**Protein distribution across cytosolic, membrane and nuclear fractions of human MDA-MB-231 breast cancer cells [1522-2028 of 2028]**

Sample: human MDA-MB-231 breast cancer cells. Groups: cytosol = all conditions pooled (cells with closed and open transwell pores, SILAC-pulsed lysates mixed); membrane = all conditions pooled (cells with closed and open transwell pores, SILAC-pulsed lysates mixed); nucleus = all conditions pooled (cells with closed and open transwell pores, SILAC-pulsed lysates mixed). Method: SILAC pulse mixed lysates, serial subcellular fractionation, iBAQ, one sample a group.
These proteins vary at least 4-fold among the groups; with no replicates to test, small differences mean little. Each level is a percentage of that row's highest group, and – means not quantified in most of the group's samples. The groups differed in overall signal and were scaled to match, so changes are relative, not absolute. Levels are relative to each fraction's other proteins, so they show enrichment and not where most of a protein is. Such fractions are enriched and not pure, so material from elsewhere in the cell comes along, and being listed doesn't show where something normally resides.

| gene | protein id | cytosol | membrane | nucleus |
| --- | --- | --- | --- | --- |
| PGP | A6NDG6 | 100 | 22 | <1 |
| RAB8B | Q92930 | 7 | 100 | 49 |
| USP9X | Q93008 | 100 | 8 | 18 |
| HADH | Q16836 | 5 | 100 | 77 |
| STX5 | Q13190 | 15 | 100 | 69 |
| CLINT1 | Q14677 | 52 | 100 | 18 |
| COG4 | Q9H9E3 | 1 | 10 | 100 |
| NCBP2 | P52298 | – | 21 | 100 |
| NOS1AP | O75052 | 100 | 12 | – |
| L1CAM | P32004 | 3 | 100 | 19 |
| RBM34 | P42696 | 1 | 1 | 100 |
| PTPN2 | P17706 | 1 | 100 | 22 |
| NIT1 | Q86X76 | 100 | 10 | – |
| SLC2A14/SLC2A3 | Q8TDB8 | 8 | 100 | – |
| HAT1 | O14929 | 100 | – | 22 |
| GFUS | Q13630 | 100 | 15 | – |
| RBM10 | P98175 | 3 | 26 | 100 |
| CIAPIN1 | Q6FI81 | 100 | 27 | 6 |
| UBTF | P17480 | 3 | 10 | 100 |
| GATAD2A | Q86YP4 | 2 | – | 100 |
| TUBB4A | P04350 | 100 | 16 | 43 |
| MCM2 | P49736 | 100 | 67 | 18 |
| INPP1 | P49441 | 100 | 18 | 8 |
| ADPRS | Q9NX46 | 100 | 36 | 6 |
| M6PR | P20645 | 14 | 100 | – |
| ARL6IP4 | Q66PJ3 | 47 | 100 | 4 |
| ZC3H11A | O75152 | <1 | 1 | 100 |
| FAH | P16930 | 100 | 6 | – |
| ALDH16A1 | Q8IZ83 | 100 | 10 | 3 |
| AARS2 | Q5JTZ9 | <1 | 100 | 3 |
| POLR2B | P30876 | 16 | 12 | 100 |
| TOR1B | O14657 | 3 | 100 | – |
| EPN1 | Q9Y6I3 | 55 | 100 | 9 |
| PHF6 | Q8IWS0 | 19 | 7 | 100 |
| UBE2Z | Q9H832 | 100 | 8 | 92 |
| CELF1 | Q92879 | 6 | – | 100 |
| AKR7A2 | O43488 | 100 | 22 | – |
| BAZ1B | Q9UIG0 | 1 | – | 100 |
| ATXN10 | Q9UBB4 | 66 | 17 | 100 |
| OPA1 | O60313 | 5 | 100 | 42 |
| FNTA | P49354 | 100 | – | <1 |
| OXNAD1 | Q96HP4 | 100 | 9 | <1 |
| RACGAP1 | Q9H0H5 | 4 | – | 100 |
| EXOSC2 | Q13868 | 20 | 37 | 100 |
| PDCD10 | Q9BUL8 | 100 | 3 | 72 |
| RAB32 | Q13637 | 28 | 100 | 3 |
| NEXN | Q0ZGT2 | 5 | – | 100 |
| THBD | P07204 | – | 100 | 3 |
| FOSL1 | P15407 | 44 | 6 | 100 |
| MYD88 | Q99836 | 18 | 7 | 100 |
| PPID | Q08752 | 100 | 16 | 5 |
| CSF1 | P09603 | – | 100 | 15 |
| SP1 | P08047 | – | 4 | 100 |
| SMARCD2 | Q92925 | 2 | – | 100 |
| SPAG9 | O60271 | 100 | 31 | 11 |
| BDH1 | Q02338 | – | 100 | 14 |
| MIX23 | Q4VC31 | 15 | 100 | 8 |
| MDC1 | Q14676 | <1 | – | 100 |
| CGAS | Q8N884 | 4 | 6 | 100 |
| EIF2B5 | Q13144 | 100 | 43 | 15 |
| DNAJC3 | Q13217 | 2 | 100 | 8 |
| NUP85 | Q9BW27 | 10 | 15 | 100 |
| PSMG3 | Q9BT73 | 100 | 7 | – |
| UTP18 | Q9Y5J1 | <1 | – | 100 |
| IDH3B | O43837 | 11 | 100 | 6 |
| ZNF512 | Q96ME7 | <1 | – | 100 |
| CCDC6 | Q16204 | 100 | 46 | 16 |
| RBM28 | Q9NW13 | 1 | – | 100 |
| NUP62 | P37198 | 61 | 18 | 100 |
| GTF2F2 | P13984 | 36 | 100 | 17 |
| ASPH | Q12797 | 19 | 100 | 88 |
| HEXB | P07686 | 100 | 18 | – |
| TBRG4 | Q969Z0 | 6 | 100 | 27 |
| KCTD5 | Q9NXV2 | 2 | 100 | – |
| TP53I11 | E9PNB3 | – | 100 | 7 |
| EIF2AK2 | P19525 | 100 | 14 | 58 |
| KIF4A | O95239 | 2 | 1 | 100 |
| KIFC1 | Q9BW19 | 6 | 3 | 100 |
| RAB5B | P61020 | 23 | 100 | 6 |
| NFYC | Q13952 | 3 | – | 100 |
| VANGL1 | Q8TAA9 | <1 | 6 | 100 |
| NUMB | P49757 | 20 | 100 | 56 |
| ZNF706 | Q9Y5V0 | 15 | 62 | 100 |
| BCL2L1 | Q07817 | 24 | 100 | 15 |
| EIF2B4 | Q9UI10 | 100 | 28 | 13 |
| PSMG2 | Q969U7 | 100 | 3 | 3 |
| UBL4A | P11441 | 100 | 4 | 32 |
| HMGCL | P35914 | 1 | 100 | – |
| ACSL5 | Q9ULC5 | 5 | 100 | 37 |
| NRDC | O43847 | 100 | 4 | – |
| MTREX | P42285 | 4 | <1 | 100 |
| ESAM | Q96AP7 | 20 | 100 | 7 |
| PAF1 | Q8N7H5 | 2 | 19 | 100 |
| BACC1 | Q8IXM2 | 35 | 11 | 100 |
| PLOD3 | O60568 | 11 | 95 | 100 |
| PRPF38B | Q5VTL8 | 3 | – | 100 |
| UBXN4 | Q92575 | 22 | 100 | 32 |
| IDE | P14735 | 100 | – | <1 |
| ME2 | P23368 | <1 | 100 | 23 |
| SAMHD1 | Q9Y3Z3 | 100 | 22 | 43 |
| RNF40 | O75150 | 2 | <1 | 100 |
| LRWD1 | Q9UFC0 | 1 | – | 100 |
| CLPB | Q9H078 | 3 | 100 | 25 |
| GMPR2 | Q9P2T1 | 100 | 16 | – |
| DPM1 | O60762 | 7 | 100 | 46 |
| NUP160 | Q12769 | <1 | 9 | 100 |
| DOHH | Q9BU89 | 100 | 23 | 4 |
| CD58 | P19256 | 34 | 100 | 7 |
| SEPTIN8 | Q92599 | 5 | 21 | 100 |
| C11orf68 | Q9H3H3 | 65 | 100 | 9 |
| GATAD2B | Q8WXI9 | 2 | – | 100 |
| NUP50 | Q9UKX7 | 4 | 12 | 100 |
| PRPSAP1 | Q14558 | 100 | 7 | 2 |
| PPP4R1 | Q8TF05 | 100 | 12 | 21 |
| MRM1 | Q6IN84 | 1 | 100 | 5 |
| SHMT1 | P34896 | 100 | 8 | 6 |
| SCO2 | O43819 | – | 100 | 5 |
| AKAP1 | Q92667 | <1 | 100 | 5 |
| COASY | Q13057 | 100 | 6 | 34 |
| CHP1 | Q99653 | 3 | 48 | 100 |
| AGK | Q53H12 | 2 | 100 | 7 |
| MIA3 | Q5JRA6 | <1 | 100 | 5 |
| PMPCA | Q10713 | <1 | 100 | 1 |
| PPAT | Q06203 | 100 | 6 | – |
| PCYT1A | P49585 | 89 | 100 | 22 |
| GOLGA5 | Q8TBA6 | – | 100 | 2 |
| RBM15 | Q96T37 | <1 | – | 100 |
| JUND | P17535 | – | 4 | 100 |
| PEF1 | Q9UBV8 | 100 | – | 2 |
| POP7 | O75817 | 16 | 100 | 75 |
| VTI1B | Q9UEU0 | 4 | 100 | 2 |
| CD2BP2 | O95400 | 100 | 23 | 75 |
| NME7 | Q9Y5B8 | 100 | 23 | 3 |
| YTHDF3 | Q7Z739 | 100 | – | 18 |
| MMP14 | P50281 | 19 | 54 | 100 |
| PWP1 | Q13610 | 8 | – | 100 |
| ZC3HAV1L | Q96H79 | 51 | 3 | 100 |
| POLE3 | Q9NRF9 | 100 | 68 | 16 |
| CYFIP1 | Q7L576 | 100 | 11 | 57 |
| MRPL47 | Q9HD33 | – | 100 | 13 |
| MRPS34 | P82930 | 3 | 100 | 30 |
| Q6ZSR9 | Q6ZSR9 | 18 | 100 | 38 |
| NIF3L1 | Q9GZT8 | 100 | 21 | – |
| LRRC20 | Q8TCA0 | 100 | 34 | 4 |
| ATP6V0D1 | P61421 | 8 | 100 | – |
| MAX | P61244 | 8 | 8 | 100 |
| DHX16 | O60231 | 9 | 19 | 100 |
| NOL10 | Q9BSC4 | 5 | – | 100 |
| CALCOCO2 | Q13137 | 100 | 4 | 31 |
| UBE2D1 | P51668 | 100 | – | 25 |
| SCCPDH | Q8NBX0 | 1 | 100 | 38 |
| TXNDC9 | O14530 | 100 | 80 | 11 |
| PDCD11 | Q14690 | <1 | <1 | 100 |
| SOAT1 | P35610 | 32 | 9 | 100 |
| GCN1 | Q92616 | 96 | 21 | 100 |
| TMF1 | P82094 | <1 | 100 | <1 |
| ANO10 | Q9NW15 | <1 | 100 | – |
| NES | P48681 | 6 | 5 | 100 |
| SCFD1 | Q8WVM8 | 20 | 87 | 100 |
| PBXIP1 | Q96AQ6 | – | 100 | 17 |
| DCTN4 | Q9UJW0 | 100 | 18 | 49 |
| CPSF3 | Q9UKF6 | 9 | 3 | 100 |
| THOC6 | Q86W42 | <1 | – | 100 |
| WDR3 | Q9UNX4 | 1 | – | 100 |
| LZTFL1 | Q9NQ48 | 96 | 100 | 2 |
| DDX54 | Q8TDD1 | 2 | 1 | 100 |
| PLAA | Q9Y263 | 100 | 50 | 21 |
| TSFM | P43897 | – | 100 | 24 |
| MCRIP1 | C9JLW8 | 14 | 100 | 5 |
| GAMT | Q14353 | 100 | 38 | 10 |
| PYCR3 | Q53H96 | 100 | 9 | 3 |
| ALDH6A1 | Q02252 | 4 | 100 | 42 |
| PIGS | Q96S52 | – | 100 | 15 |
| PURB | Q96QR8 | 80 | 10 | 100 |
| SFXN4 | Q6P4A7 | 1 | 100 | 10 |
| NOMO1/NOMO2/NOMO3 | Q15155 | 8 | 100 | 14 |
| SLC27A4 | Q6P1M0 | – | 100 | 3 |
| P4HA2 | O15460 | 10 | 100 | 6 |
| STK38 | Q15208 | 100 | 9 | 58 |
| CKAP5 | Q14008 | 64 | 19 | 100 |
| SEL1L | Q9UBV2 | 3 | 100 | 2 |
| SYNJ2BP | P57105 | 3 | 100 | – |
| XAB2 | Q9HCS7 | <1 | 2 | 100 |
| MRPL44 | Q9H9J2 | 3 | 100 | 28 |
| ZBTB7A | O95365 | – | 2 | 100 |
| SCRIB | Q14160 | 6 | 100 | 9 |
| PELP1 | Q8IZL8 | 4 | – | 100 |
| ATP5PB | P24539 | 41 | 19 | 100 |
| MRPS18B | Q9Y676 | 4 | 100 | 20 |
| ACTR1B | P42025 | 100 | 9 | 27 |
| GNA13 | Q14344 | 5 | 100 | 17 |
| SREK1 | Q8WXA9 | 6 | 15 | 100 |
| TBC1D13 | Q9NVG8 | 100 | 6 | 4 |
| CRTAP | O75718 | 13 | 100 | 17 |
| STAT3 | P40763 | 100 | 15 | 98 |
| LAMTOR3 | Q9UHA4 | 22 | 22 | 100 |
| UBA5 | Q9GZZ9 | 19 | 47 | 100 |
| KIF2A | O00139 | 62 | 12 | 100 |
| CHID1 | Q9BWS9 | 4 | 100 | 69 |
| RBM22 | Q9NW64 | – | 4 | 100 |
| TIMP2 | P16035 | 11 | 100 | – |
| PEX19 | P40855 | 100 | 10 | – |
| HYI | Q5T013 | 100 | 16 | – |
| MAD2L1 | Q13257 | 100 | 7 | 41 |
| MRPL28 | Q13084 | – | 100 | 24 |
| RBM27 | Q9P2N5 | <1 | – | 100 |
| AAAS | Q9NRG9 | 38 | 11 | 100 |
| TK1 | P04183 | 100 | 15 | 14 |
| TACC1 | O75410 | 9 | 100 | 6 |
| TMEM30A | Q9NV96 | – | 100 | 3 |
| NIBAN1 | Q9BZQ8 | 85 | 16 | 100 |
| RCC1L | Q96I51 | 2 | 100 | 29 |
| PMVK | Q15126 | 100 | 4 | 52 |
| ATP2C1 | P98194 | – | 100 | 8 |
| MBD3 | O95983 | 2 | – | 100 |
| ARFGAP2 | Q8N6H7 | 2 | 64 | 100 |
| COA7 | Q96BR5 | <1 | 100 | – |
| WTAP | Q15007 | 3 | 10 | 100 |
| NELFCD | Q8IXH7 | 5 | 1 | 100 |
| GFM1 | Q96RP9 | 2 | 100 | <1 |
| STXBP2 | Q15833 | 100 | 17 | 67 |
| WFS1 | O76024 | – | 100 | 23 |
| STX18 | Q9P2W9 | 1 | 100 | 10 |
| PRKCA | P17252 | 100 | 13 | 22 |
| TSPAN14 | Q8NG11 | 100 | 34 | 3 |
| TSSC4 | Q9Y5U2 | 10 | 100 | 77 |
| DHX30 | Q7L2E3 | 20 | 61 | 100 |
| ANXA8/ANXA8L1 | P13928 | 100 | 14 | – |
| SYMPK | Q92797 | <1 | 2 | 100 |
| SEC23IP | Q9Y6Y8 | 100 | 42 | 8 |
| EML2 | O95834 | 100 | 17 | – |
| ABCF2 | Q9UG63 | 91 | 14 | 100 |
| SVIL | O95425 | 10 | 10 | 100 |
| YY1/ZFP42 | P25490 | 2 | – | 100 |
| MYO18A | Q92614 | 21 | 16 | 100 |
| STT3A | P46977 | 20 | 100 | 61 |
| PRKACA/PRKACB | P17612 | 100 | – | 8 |
| YME1L1 | Q96TA2 | <1 | 100 | 18 |
| CSTF2T | Q9H0L4 | 5 | 7 | 100 |
| DERA | Q9Y315 | 100 | – | 6 |
| DPF2 | Q92785 | 5 | 15 | 100 |
| SLC35E1 | Q96K37 | 7 | 98 | 100 |
| DRAP1 | Q14919 | 100 | – | 10 |
| PIGU | Q9H490 | 8 | 100 | 40 |
| DRG2 | P55039 | 36 | 9 | 100 |
| TPP1 | O14773 | 49 | 100 | 18 |
| DMAC2 | Q9NW81 | – | 100 | 14 |
| POR | P16435 | 5 | 100 | <1 |
| NCAPG | Q9BPX3 | 87 | 25 | 100 |
| CCDC12 | Q8WUD4 | 11 | 12 | 100 |
| MVB12A | Q96EY5 | 12 | 100 | 60 |
| DNAJC10 | Q8IXB1 | 2 | 100 | 33 |
| AHCTF1 | Q8WYP5 | <1 | <1 | 100 |
| GNAO1 | P09471 | 17 | 100 | 3 |
| ZFPL1 | O95159 | 5 | 82 | 100 |
| RBM7 | Q9Y580 | – | 4 | 100 |
| ADAM8 | P78325 | 2 | 100 | 11 |
| ALKBH5 | Q6P6C2 | 8 | 15 | 100 |
| NDUFB9 | Q9Y6M9 | 7 | 83 | 100 |
| XPO7 | Q9UIA9 | 100 | 41 | 17 |
| BIN1 | O00499 | 100 | 32 | 15 |
| ACBD5 | Q5T8D3 | 2 | 100 | 53 |
| TP53BP1 | Q12888 | 4 | 2 | 100 |
| ADO | Q96SZ5 | 100 | 13 | – |
| WDR82 | Q6UXN9 | 4 | – | 100 |
| FAM8A1 | Q9UBU6 | – | 100 | 4 |
| COMMD5 | Q9GZQ3 | 100 | 13 | 48 |
| NOC4L | Q9BVI4 | 1 | – | 100 |
| GNE | Q9Y223 | 100 | 5 | 20 |
| ECPAS | Q5VYK3 | 100 | 7 | 59 |
| RBM42 | Q9BTD8 | 9 | – | 100 |
| EIF2B3 | Q9NR50 | 100 | 65 | 24 |
| ECSIT | Q9BQ95 | – | 100 | 10 |
| CLPTM1L | Q96KA5 | – | 100 | 15 |
| RAB9A | P51151 | 9 | 100 | – |
| DUSP23 | Q9BVJ7 | 100 | 7 | – |
| PNKP | Q96T60 | 4 | – | 100 |
| GOLGA2 | Q08379 | 4 | 100 | 41 |
| LRRFIP2 | Q9Y608 | 47 | 9 | 100 |
| ARMCX3 | Q9UH62 | 4 | 100 | 13 |
| RFC1 | P35251 | 2 | 1 | 100 |
| AFG3L2 | Q9Y4W6 | 5 | 45 | 100 |
| DNPEP | Q9ULA0 | 100 | 21 | – |
| UCHL5 | Q9Y5K5 | 100 | 23 | 31 |
| ALG2 | Q9H553 | 3 | 100 | 7 |
| NUBP1 | P53384 | 100 | 7 | 29 |
| COX7A2 | P14406 | – | 23 | 100 |
| HDAC1 | Q13547 | 3 | – | 100 |
| CPSF1 | Q10570 | 3 | <1 | 100 |
| TRIP13 | Q15645 | 100 | 14 | 66 |
| NUP133 | Q8WUM0 | 1 | 3 | 100 |
| ECE1 | P42892 | 17 | 100 | 32 |
| FOXK1 | P85037 | 3 | 32 | 100 |
| CTR9 | Q6PD62 | – | 4 | 100 |
| MTX1 | Q13505 | 8 | 100 | 5 |
| LYPLAL1 | Q5VWZ2 | 40 | 100 | 12 |
| RAP2B | P61225 | 23 | 100 | 26 |
| GPD1L | Q8N335 | 100 | 9 | – |
| FADS2 | O95864 | 8 | 30 | 100 |
| PSME3IP1 | Q9GZU8 | 65 | 100 | 3 |
| DDX10 | Q13206 | 1 | – | 100 |
| PI4K2A | Q9BTU6 | 9 | 100 | 12 |
| ADNP | Q9H2P0 | <1 | – | 100 |
| WDR36 | Q8NI36 | 1 | – | 100 |
| VPS28 | Q9UK41 | 100 | 79 | 18 |
| RRP15 | Q9Y3B9 | 2 | – | 100 |
| ERAP1 | Q9NZ08 | 23 | 100 | – |
| GPX4 | P36969 | 100 | 12 | – |
| CCNB1 | P14635 | 4 | 10 | 100 |
| RHOT2 | Q8IXI1 | 1 | 100 | 28 |
| ITPR3 | Q14573 | 5 | 96 | 100 |
| MRPS18A | Q9NVS2 | – | 100 | 3 |
| MRPL19 | P49406 | – | 100 | 3 |
| MRPL1 | Q9BYD6 | 1 | 100 | 52 |
| ARGLU1 | Q9NWB6 | 13 | – | 100 |
| FERMT2 | Q96AC1 | 100 | 7 | 61 |
| ENPP1 | P22413 | 2 | 100 | 28 |
| WDR55 | Q9H6Y2 | 30 | 100 | 22 |
| TMEM160 | Q9NX00 | – | 100 | 18 |
| SPIN1 | Q9Y657 | 6 | – | 100 |
| UHRF1 | Q96T88 | 2 | – | 100 |
| COPS5 | Q92905 | 100 | 18 | 17 |
| PRPF38A | Q8NAV1 | 3 | 19 | 100 |
| LOXL2 | Q9Y4K0 | 4 | 100 | – |
| DDX56 | Q9NY93 | <1 | 8 | 100 |
| NUB1 | Q9Y5A7 | 100 | – | 10 |
| RWDD1 | Q9H446 | 100 | – | 22 |
| ALG1 | Q9BT22 | – | 100 | 9 |
| CRYZL1 | O95825 | 100 | 3 | 1 |
| WARS2 | Q9UGM6 | 3 | 100 | 55 |
| TGOLN2 | O43493 | 9 | 100 | – |
| DHRS7 | Q9Y394 | 4 | 100 | 2 |
| OSTF1 | Q92882 | 100 | 17 | – |
| RABGGTA | Q92696 | 100 | 4 | 4 |
| OGT | O15294 | 31 | 24 | 100 |
| POU2F1 | P14859 | – | 5 | 100 |
| MPHOSPH8 | Q99549 | 1 | – | 100 |
| UBXN7 | O94888 | 100 | 35 | 12 |
| TSR1 | Q2NL82 | 62 | 11 | 100 |
| TPM2 | P07951 | 100 | 32 | 19 |
| NT5C2 | P49902 | 100 | 3 | – |
| CLIP1 | P30622 | 100 | 21 | 3 |
| ZC3H18 | Q86VM9 | <1 | 4 | 100 |
| DCTPP1 | Q9H773 | 100 | 49 | 3 |
| UTP6 | Q9NYH9 | 1 | 1 | 100 |
| POP5 | Q969H6 | – | 16 | 100 |
| MOGS | Q13724 | 14 | 88 | 100 |
| STX4 | Q12846 | 18 | 100 | 81 |
| DENND10/DENND10P1 | Q8TCE6 | 24 | – | 100 |
| CDK5 | Q00535 | 100 | 24 | 25 |
| AKT1S1 | Q96B36 | 100 | 52 | 2 |
| FNTB | P49356 | 100 | 3 | – |
| MCU | Q8NE86 | 4 | 78 | 100 |
| GRWD1 | Q9BQ67 | 100 | 19 | 66 |
| CSK | P41240 | 100 | 2 | 79 |
| TOE1 | Q96GM8 | 6 | 20 | 100 |
| GPAT3 | Q53EU6 | 6 | 100 | 39 |
| THOC2 | Q8NI27 | 8 | – | 100 |
| ERAL1 | O75616 | – | 100 | 5 |
| NDUFA10 | O95299 | 11 | 100 | 27 |
| CHCHD6 | Q9BRQ6 | – | 100 | 10 |
| STUB1 | Q9UNE7 | 11 | 100 | 10 |
| POLR2D | O15514 | – | 10 | 100 |
| SNX27 | Q96L92 | 33 | 100 | 24 |
| DNTTIP1 | Q9H147 | 2 | – | 100 |
| UTP4 | Q969X6 | <1 | – | 100 |
| TMEM59 | Q9BXS4 | – | 100 | 11 |
| HSP90AB4P | Q58FF6 | 18 | 100 | 8 |
| MEMO1 | Q9Y316 | 100 | 8 | – |
| XRCC1 | P18887 | 4 | 5 | 100 |
| RIN1 | Q13671 | 7 | 8 | 100 |
| RFTN1 | Q14699 | 9 | 100 | 60 |
| TMED2 | Q15363 | 100 | 18 | – |
| CYB5R1 | Q9UHQ9 | 8 | – | 100 |
| KIF23 | Q02241 | 13 | 1 | 100 |
| RFC5 | P40937 | 16 | – | 100 |
| GUK1 | Q16774 | 12 | 100 | – |
| DCXR | Q7Z4W1 | 5 | 100 | – |
| PRKAG1 | P54619 | 100 | 4 | 9 |
| CTH | P32929 | 100 | 17 | – |
| MAPKAPK2 | P49137 | 100 | – | 2 |
| CEBPZ | Q03701 | 1 | – | 100 |
| ASL | P04424 | 100 | 14 | 2 |
| CTSC | P53634 | 4 | 100 | – |
| STXBP3 | O00186 | 2 | 100 | 54 |
| GLUL | P15104 | 100 | 14 | 5 |
| THYN1 | Q9P016 | 90 | 8 | 100 |
| GPKOW | Q92917 | 14 | 38 | 100 |
| PRPSAP2 | O60256 | 100 | 33 | 15 |
| REXO4 | Q9GZR2 | 1 | – | 100 |
| MIA2 | Q96PC5 | 2 | 100 | <1 |
| XPOT | O43592 | 100 | – | 11 |
| ATE1 | O95260 | 100 | 12 | 1 |
| MRPL3 | P09001 | – | 100 | 6 |
| ZC3H4 | Q9UPT8 | 11 | 27 | 100 |
| CAMK2D | Q13557 | 100 | 16 | 71 |
| DCBLD2 | Q96PD2 | 7 | 100 | 3 |
| GPX1 | P07203 | 100 | 13 | 9 |
| IMPDH1 | P20839 | 100 | 13 | – |
| NELFA | Q9H3P2 | 6 | 19 | 100 |
| GALNT7 | Q86SF2 | – | 100 | 6 |
| RNF2 | Q99496 | – | 4 | 100 |
| WDR74 | Q6RFH5 | 3 | – | 100 |
| PAK4 | O96013 | 25 | 30 | 100 |
| WASHC2A | Q641Q2 | 24 | 100 | 8 |
| PPM1B | O75688 | 100 | 10 | – |
| RPS6KA3 | P51812 | 100 | 2 | 20 |
| FUT8 | Q9BYC5 | 4 | 57 | 100 |
| SPTLC2 | O15270 | 9 | 100 | 14 |
| SCRN2 | Q96FV2 | 100 | 9 | – |
| TRAPPC5 | Q8IUR0 | 100 | – | 10 |
| SNCG | O76070 | 12 | 100 | – |
| ECHDC1 | Q9NTX5 | 100 | 35 | 19 |
| PRKCI | P41743 | 100 | 5 | 17 |
| SIN3A | Q96ST3 | 1 | – | 100 |
| GLRX5 | Q86SX6 | – | 100 | 7 |
| FHL2 | Q14192 | 100 | 39 | 18 |
| HBS1L | Q9Y450 | 100 | 29 | 21 |
| EXOSC10 | Q01780 | 6 | 22 | 100 |
| THUMPD3 | Q9BV44 | 100 | 7 | 1 |
| NUP37 | Q8NFH4 | 1 | – | 100 |
| CENPB | P07199 | 2 | – | 100 |
| CRNKL1 | Q9BZJ0 | <1 | 5 | 100 |
| MMS19 | Q96T76 | 100 | 9 | 62 |
| ABR | Q12979 | 64 | 12 | 100 |
| POLR2A | P24928 | <1 | 2 | 100 |
| POLR1F | Q3B726 | – | 5 | 100 |
| RBM6 | P78332 | 100 | 1 | 44 |
| RAI14 | Q9P0K7 | 8 | 1 | 100 |
| ACYP1 | P07311 | 100 | 11 | – |
| LAMB3 | Q13751 | <1 | 100 | 15 |
| STRN4 | Q9NRL3 | 51 | 100 | 9 |
| PSEN1 | P49768 | 15 | 100 | 2 |
| CD276 | Q5ZPR3 | 12 | 100 | 28 |
| TRIP11 | Q15643 | 4 | 100 | <1 |
| RNF20 | Q5VTR2 | 4 | 7 | 100 |
| HIP1R | O75146 | 7 | 64 | 100 |
| TUBB3 | Q13509 | 100 | 14 | 8 |
| QSOX2 | Q6ZRP7 | 15 | 100 | 25 |
| FIS1 | Q9Y3D6 | 56 | 100 | 19 |
| HS1BP3 | Q53T59 | 100 | 72 | 8 |
| SMARCA1 | P28370 | 5 | 27 | 100 |
| POGZ | Q7Z3K3 | <1 | – | 100 |
| UFM1 | P61960 | 100 | 14 | 46 |
| MBD2 | Q9UBB5 | 5 | – | 100 |
| TPP2 | P29144 | 100 | 37 | 5 |
| HMGCS1 | Q01581 | 100 | 4 | – |
| HTATSF1 | O43719 | 17 | 37 | 100 |
| IQGAP3 | Q86VI3 | 89 | 4 | 100 |
| PLPBP | O94903 | 100 | 17 | – |
| ITGAV | P06756 | 8 | 100 | 15 |
| GOLGA4 | Q13439 | 5 | 100 | 7 |
| FNDC3B | Q53EP0 | 1 | 100 | 37 |
| RCL1 | Q9Y2P8 | 3 | – | 100 |
| TBL1XR1 | Q9BZK7 | 46 | 16 | 100 |
| RRM2 | P31350 | 53 | 100 | 5 |
| GMPPA | Q96IJ6 | 100 | 18 | 3 |
| UEVLD | Q8IX04 | 100 | 16 | 7 |
| NUBP2 | Q9Y5Y2 | 64 | 13 | 100 |
| PAPSS1 | O43252 | 100 | 9 | 9 |
| KDM1A | O60341 | <1 | – | 100 |
| RANBP3 | Q9H6Z4 | 100 | 62 | 3 |
| CTNNB1 | P35222 | 5 | 100 | 47 |
| DDX41 | Q9UJV9 | 8 | 8 | 100 |
| RABEP2 | Q9H5N1 | 100 | 6 | 1 |
| MRPS5 | P82675 | – | 100 | 11 |
| ACSS2 | Q9NR19 | 100 | 3 | – |
| NOP14 | P78316 | 2 | – | 100 |
| DCK | P27707 | 100 | 10 | 2 |
| THEM6 | Q8WUY1 | 2 | 100 | 99 |
| LSM1 | O15116 | 100 | 12 | 20 |
| PRC1 | O43663 | 1 | – | 100 |
| MNAT1 | P51948 | 20 | 10 | 100 |
| CDK2 | P24941 | 100 | 3 | 73 |
| NT5DC1 | Q5TFE4 | 100 | 2 | – |
| IKBKG | Q9Y6K9 | 100 | 33 | 7 |
| CASK | O14936 | 21 | 100 | 84 |
| AFDN | P55196 | 13 | 100 | 76 |
| AP1B1 | Q10567 | 100 | 72 | 10 |
| IL6ST | P40189 | <1 | 100 | 5 |
| KCTD3 | Q9Y597 | 100 | 4 | 1 |
| UTRN | P46939 | 11 | 100 | 37 |
| FSTL1 | Q12841 | 7 | 43 | 100 |
| CDYL | Q9Y232 | 2 | 2 | 100 |
| AKAP8 | O43823 | 2 | 6 | 100 |
| POGLUT3 | Q7Z4H8 | 13 | 100 | 1 |
| EDC4 | Q6P2E9 | 46 | 16 | 100 |
| TSC22D1 | Q15714 | 100 | – | 8 |
| PIGT | Q969N2 | – | 100 | 19 |
| KIF2C | Q99661 | 10 | 18 | 100 |
| VPS25 | Q9BRG1 | 90 | 100 | 16 |
| PTCD3 | Q96EY7 | 4 | 100 | 24 |
| LIMD1 | Q9UGP4 | 45 | 100 | 8 |
| MOB4 | Q9Y3A3 | 100 | 58 | 21 |
| DOCK5 | Q9H7D0 | 8 | – | 100 |
| RICTOR | Q6R327 | 8 | <1 | 100 |
| MED15 | Q96RN5 | 2 | – | 100 |
| STRN | O43815 | 41 | 100 | 7 |
| MRS2 | Q9HD23 | 1 | 100 | 3 |
| SSU72 | Q9NP77 | 100 | 65 | 14 |
| SERPINB8 | P50452 | 100 | 3 | – |
| TTC4 | O95801 | 10 | 37 | 100 |
| NDUFS2 | O75306 | 3 | 38 | 100 |
| CLCC1 | Q96S66 | 2 | 100 | – |
| MRGBP | Q9NV56 | 17 | 5 | 100 |
| CAMK1 | Q14012 | 100 | – | 3 |
| MAD1L1 | Q9Y6D9 | <1 | 26 | 100 |